# Bronchoalveolar lavage fluid proteome of mice with platelet-specific or global Thbs1 loss, after PBS or Pseudomonas aeruginosa lung infection

Bronchoalveolar lavage fluid was collected from mice given intratracheal PBS or Pseudomonas aeruginosa and sampled about 20 hours after infection. Thrombospondin-1 (Thbs1) is a matricellular protein stored in platelet alpha granules. It was deleted either in megakaryocytes and platelets, using Thbs1-floxed mice carrying PF4-Cre, or in the whole animal. Floxed mice without Cre served as controls, and infected C57BL/6 mice were included as a wild-type reference.

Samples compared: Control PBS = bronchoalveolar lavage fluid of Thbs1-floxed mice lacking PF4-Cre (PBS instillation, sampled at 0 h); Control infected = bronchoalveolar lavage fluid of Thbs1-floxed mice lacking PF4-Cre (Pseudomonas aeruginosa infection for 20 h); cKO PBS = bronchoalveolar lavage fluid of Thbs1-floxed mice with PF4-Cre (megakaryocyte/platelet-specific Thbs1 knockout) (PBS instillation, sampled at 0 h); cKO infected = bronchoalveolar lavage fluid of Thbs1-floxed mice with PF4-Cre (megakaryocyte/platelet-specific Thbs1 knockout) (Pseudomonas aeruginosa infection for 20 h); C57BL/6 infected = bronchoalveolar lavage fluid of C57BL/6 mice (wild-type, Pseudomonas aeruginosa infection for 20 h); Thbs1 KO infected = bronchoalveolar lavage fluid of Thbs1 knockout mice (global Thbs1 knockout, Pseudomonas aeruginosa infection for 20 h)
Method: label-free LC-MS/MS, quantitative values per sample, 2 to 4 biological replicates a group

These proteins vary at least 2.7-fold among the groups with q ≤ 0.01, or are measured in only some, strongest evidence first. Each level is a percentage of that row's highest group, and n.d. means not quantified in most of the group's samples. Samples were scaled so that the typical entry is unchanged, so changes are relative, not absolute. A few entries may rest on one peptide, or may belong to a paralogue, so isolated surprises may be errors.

| Gene | Protein name | Control PBS | Control infected | cKO PBS | cKO infected | C57BL/6 infected | Thbs1 KO infected |
| --- | --- | --- | --- | --- | --- | --- | --- |
| Ngp | Neutrophilic granule protein | 3 | 51 | 2 | 85 | 61 | 100 |
| Retnlg | Resistin-like gamma | 3 | 26 | 2 | 62 | 31 | 100 |
| S100a9 | Protein S100-A9 | 8 | 56 | 3 | 96 | 79 | 100 |
| F13b | Coagulation factor XIII B chain | 5 | 29 | 3 | 82 | 60 | 100 |
| Mbl1 | Mannose-binding protein A | 7 | 62 | 4 | 80 | 53 | 100 |
| Pzp | Pregnancy zone protein | 6 | 27 | 3 | 86 | 46 | 100 |
| Apod | Apolipoprotein D | 5 | 18 | 6 | 100 | 31 | 93 |
| Masp2 | Mannan-binding lectin serine protease 2 | 4 | 59 | 4 | 85 | 44 | 100 |
| Ambp | Protein AMBP | 7 | 32 | 5 | 72 | 53 | 100 |
| Tst | Thiosulfate sulfurtransferase | 93 | 76 | 100 | 11 | 55 | 12 |
| Mst1 | Hepatocyte growth factor-like protein | 6 | 30 | 4 | 58 | 47 | 100 |
| Ighm | Immunoglobulin heavy constant mu | 7 | 16 | 4 | 53 | 30 | 100 |
| Alad | Delta-aminolevulinic acid dehydratase | 80 | 57 | 100 | 11 | 63 | 12 |
| Apoa1 | Apolipoprotein A-I | 7 | 25 | 6 | 100 | 32 | 96 |
| F13a1 | Coagulation factor XIII A chain | 13 | 27 | 6 | 81 | 58 | 100 |
| Prtn3 | Myeloblastin | 5 | 87 | n.d. | 100 | 45 | 82 |
| F10 | Coagulation factor X | 4 | 15 | 5 | 69 | 43 | 100 |
| Mbl2 | Mannose-binding protein C | 4 | 19 | 7 | 92 | 27 | 100 |
| Itih3 | Inter-alpha-trypsin inhibitor heavy chain H3 | 7 | 64 | 4 | 98 | 69 | 100 |
| Itih1 | Inter-alpha-trypsin inhibitor heavy chain H1 | 7 | 39 | 5 | 92 | 59 | 100 |
| Mug1 | Murinoglobulin-1 | 8 | 37 | 5 | 94 | 52 | 100 |
| Cpn2 | Carboxypeptidase N subunit 2 | 6 | 38 | 5 | 81 | 54 | 100 |
| Serping1 | Plasma protease C1 inhibitor | 13 | 42 | 8 | 72 | 78 | 100 |
| Csf1r | Macrophage colony-stimulating factor 1 receptor | 18 | 35 | 8 | 75 | 70 | 100 |
| Cct3 | T-complex protein 1 subunit gamma | 93 | 39 | 100 | 35 | 31 | 8 |
| Igfals | Insulin-like growth factor-binding protein complex acid labile subunit | 9 | 40 | 8 | 74 | 57 | 100 |
| P01750 | Ig heavy chain V region 102 | 5 | 65 | 16 | 100 | 43 | 74 |
| Cd5l | CD5 antigen-like | 7 | 20 | 6 | 70 | 30 | 100 |
| Pglyrp2 | N-acetylmuramoyl-L-alanine amidase | 9 | 43 | 11 | 100 | 46 | 100 |
| Apcs | Serum amyloid P-component | 8 | 33 | 5 | 93 | 74 | 100 |
| Sec14l4 | SEC14-like protein 4 | 95 | 71 | 100 | 14 | 82 | 8 |
| C1ra | Complement C1r-A subcomponent | 8 | 43 | 7 | 100 | 56 | 54 |
| C4bpa | C4b-binding protein | 8 | 35 | 5 | 100 | 65 | 100 |
| Vtn | Vitronectin | 8 | 32 | 8 | 76 | 44 | 100 |
| H2-Q10 | H-2 class I histocompatibility antigen, Q10 alpha chain | 10 | 39 | 7 | 82 | 48 | 100 |
| Cfi | Complement factor I | 11 | 34 | 8 | 84 | 51 | 100 |
| Cfh | Complement factor H | 15 | 42 | 9 | 88 | 53 | 100 |
| Serpina10 | Protein Z-dependent protease inhibitor | 13 | 37 | 9 | 76 | 52 | 100 |
| Klkb1 | Plasma kallikrein | 10 | 44 | 7 | 83 | 69 | 100 |
| Habp2 | Factor VII-activating protease | 8 | 26 | 13 | 66 | 46 | 100 |
| Chia | Acidic mammalian chitinase | 100 | 59 | 92 | 12 | 53 | 23 |
| Cpb2 | Carboxypeptidase B2 | 8 | 32 | 9 | 92 | 69 | 100 |
| C1s1 | Complement C1s-1 subcomponent | 7 | 37 | 7 | 100 | 53 | 59 |
| Cd93 | Complement component C1q receptor | 9 | 31 | 7 | 100 | 70 | 100 |
| Man1a1 | Mannosyl-oligosaccharide 1,2-alpha-mannosidase IA | 24 | 64 | 13 | 100 | 75 | 92 |
| Gclc | Glutamate--cysteine ligase catalytic subunit | 100 | 68 | 83 | 13 | 58 | 18 |
| Ctsc | Dipeptidyl peptidase 1 | 85 | 56 | 49 | 16 | 100 | 35 |
| Itih4 | Inter alpha-trypsin inhibitor, heavy chain 4 | 12 | 45 | 9 | 86 | 60 | 100 |
| Selenop | Selenoprotein P | 12 | 39 | 13 | 92 | 55 | 100 |
| Postn | Periostin | 9 | 50 | 9 | 100 | 78 | 90 |
| Cfp | Properdin | 16 | 42 | 9 | 100 | 68 | 86 |
| F12 | Coagulation factor XII | 15 | 40 | 11 | 91 | 50 | 100 |
| Orm1 | Alpha-1-acid glycoprotein 1 | 15 | 45 | 11 | 83 | 91 | 100 |
| Cbr3 | Carbonyl reductase [NADPH] 3 | 100 | 78 | 84 | 47 | 58 | 11 |
| Wars1 | Tryptophan--tRNA ligase, cytoplasmic | 86 | 77 | 100 | 29 | 70 | 10 |
| Rbp4 | Retinol-binding protein 4 | 14 | 39 | 12 | 83 | 60 | 100 |
| C1qb | Complement C1q subcomponent subunit B | 11 | 40 | 9 | 100 | 37 | 43 |
| Hgfac | Hepatocyte growth factor activator serine protease | 14 | 32 | 11 | 75 | 43 | 100 |
| Gc | Vitamin D-binding protein | 14 | 43 | 12 | 84 | 63 | 100 |
| C8b | Complement component C8 beta chain | 11 | 52 | 12 | 100 | 47 | 96 |
| Fkbp4 | Peptidyl-prolyl cis-trans isomerase FKBP4 | 84 | 31 | 100 | 10 | 31 | 21 |
| Ces1c | Carboxylesterase 1C | 21 | 28 | 16 | 73 | 56 | 100 |
| P01843 | Ig lambda-1 chain C region | 13 | 47 | 27 | 100 | 20 | 100 |
| Itih2 | Inter-alpha-trypsin inhibitor heavy chain H2 | 12 | 39 | 12 | 95 | 73 | 100 |
| Lifr | Leukemia inhibitory factor receptor | 14 | 47 | 11 | 100 | 46 | 95 |
| C4b | Complement C4-B | 14 | 51 | 11 | 100 | 69 | 81 |
| Apoh | Beta-2-glycoprotein 1 | 17 | 39 | 12 | 80 | 67 | 100 |
| Afm | Afamin | 16 | 35 | 14 | 82 | 58 | 100 |
| Cbr1 | Carbonyl reductase [NADPH] 1 | 100 | 58 | 83 | 17 | 37 | 21 |
| Ltf | Lactotransferrin | 16 | 66 | 12 | 96 | 77 | 100 |
| Fbln1 | Fibulin-1 | 13 | 65 | 16 | 100 | 71 | 70 |
| Plg | Plasminogen | 20 | 47 | 15 | 85 | 64 | 100 |
| C8a | Complement component C8 alpha chain | 12 | 50 | 13 | 95 | 43 | 100 |
| Ahcyl2 | Putative adenosylhomocysteinase 3 | 100 | 72 | 98 | 12 | 14 | n.d. |
| Ogdh | 2-oxoglutarate dehydrogenase complex component E1 | 83 | 44 | 100 | 17 | 29 | 13 |
| Serpinf2 | Alpha-2-antiplasmin | 18 | 39 | 18 | 76 | 68 | 100 |
| Serpina3c | Serine protease inhibitor A3C | 18 | 80 | 19 | 90 | 54 | 100 |
| C2 | Complement C2 | 14 | 41 | 20 | 100 | 88 | 86 |
| P06330 | Ig heavy chain V region AC38 205.12 | 15 | 48 | 14 | 100 | 62 | 70 |
| H3c2 | Histone H3.2 | 15 | 51 | 13 | 100 | 76 | 97 |
| H4c1 | Histone H4 | 20 | 82 | 13 | 100 | 89 | 98 |
| Crip2 | Cysteine-rich protein 2 | 62 | 100 | 87 | 16 | 66 | 15 |
| Serpina6 | Corticosteroid-binding globulin | 17 | 21 | 15 | 67 | 54 | 100 |
| Agt | Angiotensinogen | 27 | 33 | 16 | 81 | 66 | 100 |
| Flt4 | Vascular endothelial growth factor receptor 3 | 14 | 72 | 13 | 78 | 55 | 100 |
| Gpx3 | Glutathione peroxidase 3 | 28 | 42 | 20 | 76 | 66 | 100 |
| Ighg1 | Ig gamma-1 chain C region, membrane-bound form | 21 | 35 | 16 | 99 | 70 | 100 |
| P01864 | Ig gamma-2A chain C region secreted form | 17 | 47 | 15 | 100 | 26 | 38 |
| Aldh6a1 | Methylmalonate-semialdehyde/malonate-semialdehyde dehydrogenase [acylating], mitochondrial | 74 | 76 | 100 | 15 | 32 | 16 |
| Stat3 | Signal transducer and activator of transcription 3 | 71 | 81 | 100 | 15 | 30 | 17 |
| C3 | Complement C3 | 23 | 47 | 17 | 100 | 69 | 98 |
| Aco2 | Aconitate hydratase, mitochondrial | 100 | 47 | 99 | 36 | 35 | 15 |
| H1-1 | Histone H1.1 | 19 | 65 | 22 | 93 | 65 | 100 |
| Mvp | Major vault protein | 92 | 100 | 82 | n.d. | 16 | n.d. |
| Clu | Clusterin | 17 | 49 | 20 | 95 | 80 | 100 |
| Cct7 | T-complex protein 1 subunit eta | 82 | 58 | 100 | 21 | 44 | 15 |
| Fn1 | Fibronectin | 20 | 42 | 16 | 74 | 71 | 100 |
| Clec3b | Tetranectin | 28 | 56 | 14 | 100 | 60 | 95 |
| P18528 | Ig heavy chain V region 6.96 | 16 | 57 | 17 | 100 | 41 | 90 |
| Azgp1 | Zinc-alpha-2-glycoprotein | 20 | 51 | 16 | 81 | 56 | 100 |
| Pebp1 | Phosphatidylethanolamine-binding protein 1 | 100 | 66 | 80 | 15 | 71 | 28 |
| Arhgap1 | Rho GTPase-activating protein 1 | 100 | 84 | 99 | 74 | 71 | 16 |
| Acsl1 | Long-chain-fatty-acid--CoA ligase 1 | 100 | 51 | 82 | 36 | 38 | 15 |
| Inhca | Inhibitor of carbonic anhydrase | 21 | 40 | 18 | 82 | 65 | 100 |
| Il1rap | Interleukin-1 receptor accessory protein | 21 | 40 | 19 | 82 | 59 | 100 |
| Chi3l1 | Chitinase-3-like protein 1 | 100 | 67 | 61 | 19 | 99 | 33 |
| Aox3 | Aldehyde oxidase 3 | 96 | 54 | 100 | 27 | 46 | 22 |
| Alb | Albumin | 22 | 33 | 20 | 81 | 50 | 100 |
| Cp | Ceruloplasmin | 25 | 44 | 18 | 83 | 64 | 100 |
| Pgm1 | Phosphoglucomutase-1 | 93 | 84 | 100 | 53 | 61 | 22 |
| Cfb | Complement factor B | 22 | 57 | 16 | 92 | 77 | 100 |
| Copa | Coatomer subunit alpha | 89 | 91 | 100 | 91 | 83 | 19 |
| Egfr | Epidermal growth factor receptor | 18 | 45 | 19 | 100 | 52 | 99 |
| Kng1 | Kininogen-1 | 23 | 37 | 19 | 79 | 58 | 100 |
| Tf | Serotransferrin | 22 | 43 | 19 | 85 | 62 | 100 |
| F2 | Prothrombin | 22 | 42 | 22 | 97 | 52 | 100 |
| Hrg | Histidine-rich glycoprotein | 24 | 54 | 20 | 93 | 81 | 100 |
| Ahsg | Alpha-2-HS-glycoprotein | 27 | 50 | 20 | 95 | 59 | 100 |
| H1-4 | Histone H1.4 | 34 | 77 | 23 | 92 | 65 | 100 |
| Nudc | Nuclear migration protein nudC | 100 | 38 | 90 | 22 | 25 | 19 |
| Pltp | Phospholipid transfer protein | 22 | 44 | 22 | 80 | 58 | 100 |
| H2-D1 | H-2 class I histocompatibility antigen, D-B alpha chain | 20 | 93 | 21 | 99 | 78 | 100 |
| Qsox1 | Sulfhydryl oxidase 1 | 25 | 45 | 20 | 78 | 65 | 100 |
| Bpifb1 | BPI fold-containing family B member 1 | 100 | 61 | 89 | 21 | 92 | 67 |
| Hist2h2aa1 | Histone H2A type 2-A | 33 | 89 | 23 | 94 | 59 | 100 |
| H2bc14 | Histone H2B type 1-M | 29 | 67 | 22 | 100 | 71 | 91 |
| Por | NADPH--cytochrome P450 reductase | 100 | 51 | 98 | 36 | 42 | 23 |
| Fgg | Fibrinogen gamma chain | 30 | 69 | 22 | 80 | 100 | 79 |
| Serpinc1 | Antithrombin-III | 24 | 41 | 23 | 84 | 58 | 100 |
| Serpina1d | Alpha-1-antitrypsin 1-4 | 25 | 40 | 24 | 78 | 56 | 100 |
| Coro1a | Coronin-1A | 24 | 52 | 24 | 82 | 65 | 100 |
| Tcn2 | Transcobalamin-2 | 29 | 55 | 23 | 66 | 96 | 100 |
| Gstp1 | Glutathione S-transferase P 1 | 100 | 58 | 85 | 24 | 53 | 29 |
| Flna | Filamin-A | 30 | 59 | 30 | 100 | 75 | 98 |
| Lum | Lumican | 25 | 57 | 26 | 100 | 62 | 86 |
| Ehd1 | EH domain-containing protein 1 | 24 | 79 | 33 | 100 | 75 | 84 |
| Anxa7 | Annexin A7 | 89 | 100 | 87 | 74 | 68 | 30 |
| Scgb1a1 | Uteroglobin | 100 | 60 | 91 | 26 | 74 | 51 |
| Arpc4 | Actin-related protein 2/3 complex subunit 4 | 29 | 66 | 32 | 100 | 79 | 92 |
| Lyz2 | Lysozyme C-2 | 100 | 77 | 87 | 29 | 90 | 41 |
| Ptpn6 | Tyrosine-protein phosphatase non-receptor type 6 | 33 | 73 | 37 | 100 | 85 | 69 |
| Tln1 | Talin-1 | 32 | 66 | 42 | 100 | 58 | 92 |
| Serpina1c | Alpha-1-antitrypsin 1-3 | 30 | 47 | 29 | 84 | 59 | 100 |
| Gsn | Gelsolin | 38 | 64 | 32 | 90 | 78 | 100 |
| Pygb | Glycogen phosphorylase, brain form | 84 | 76 | 100 | 45 | 64 | 32 |

Plasma proteins such as coagulation factors, complement, apolipoproteins and inter-alpha-trypsin inhibitors rise in infected lavage, along with neutrophil granule proteins (Ngp, S100a9, Retnlg, myeloblastin). This pattern reflects plasma leaking across the injured alveolar barrier and neutrophil recruitment, and it is strongest in the Thbs1-deficient infected groups.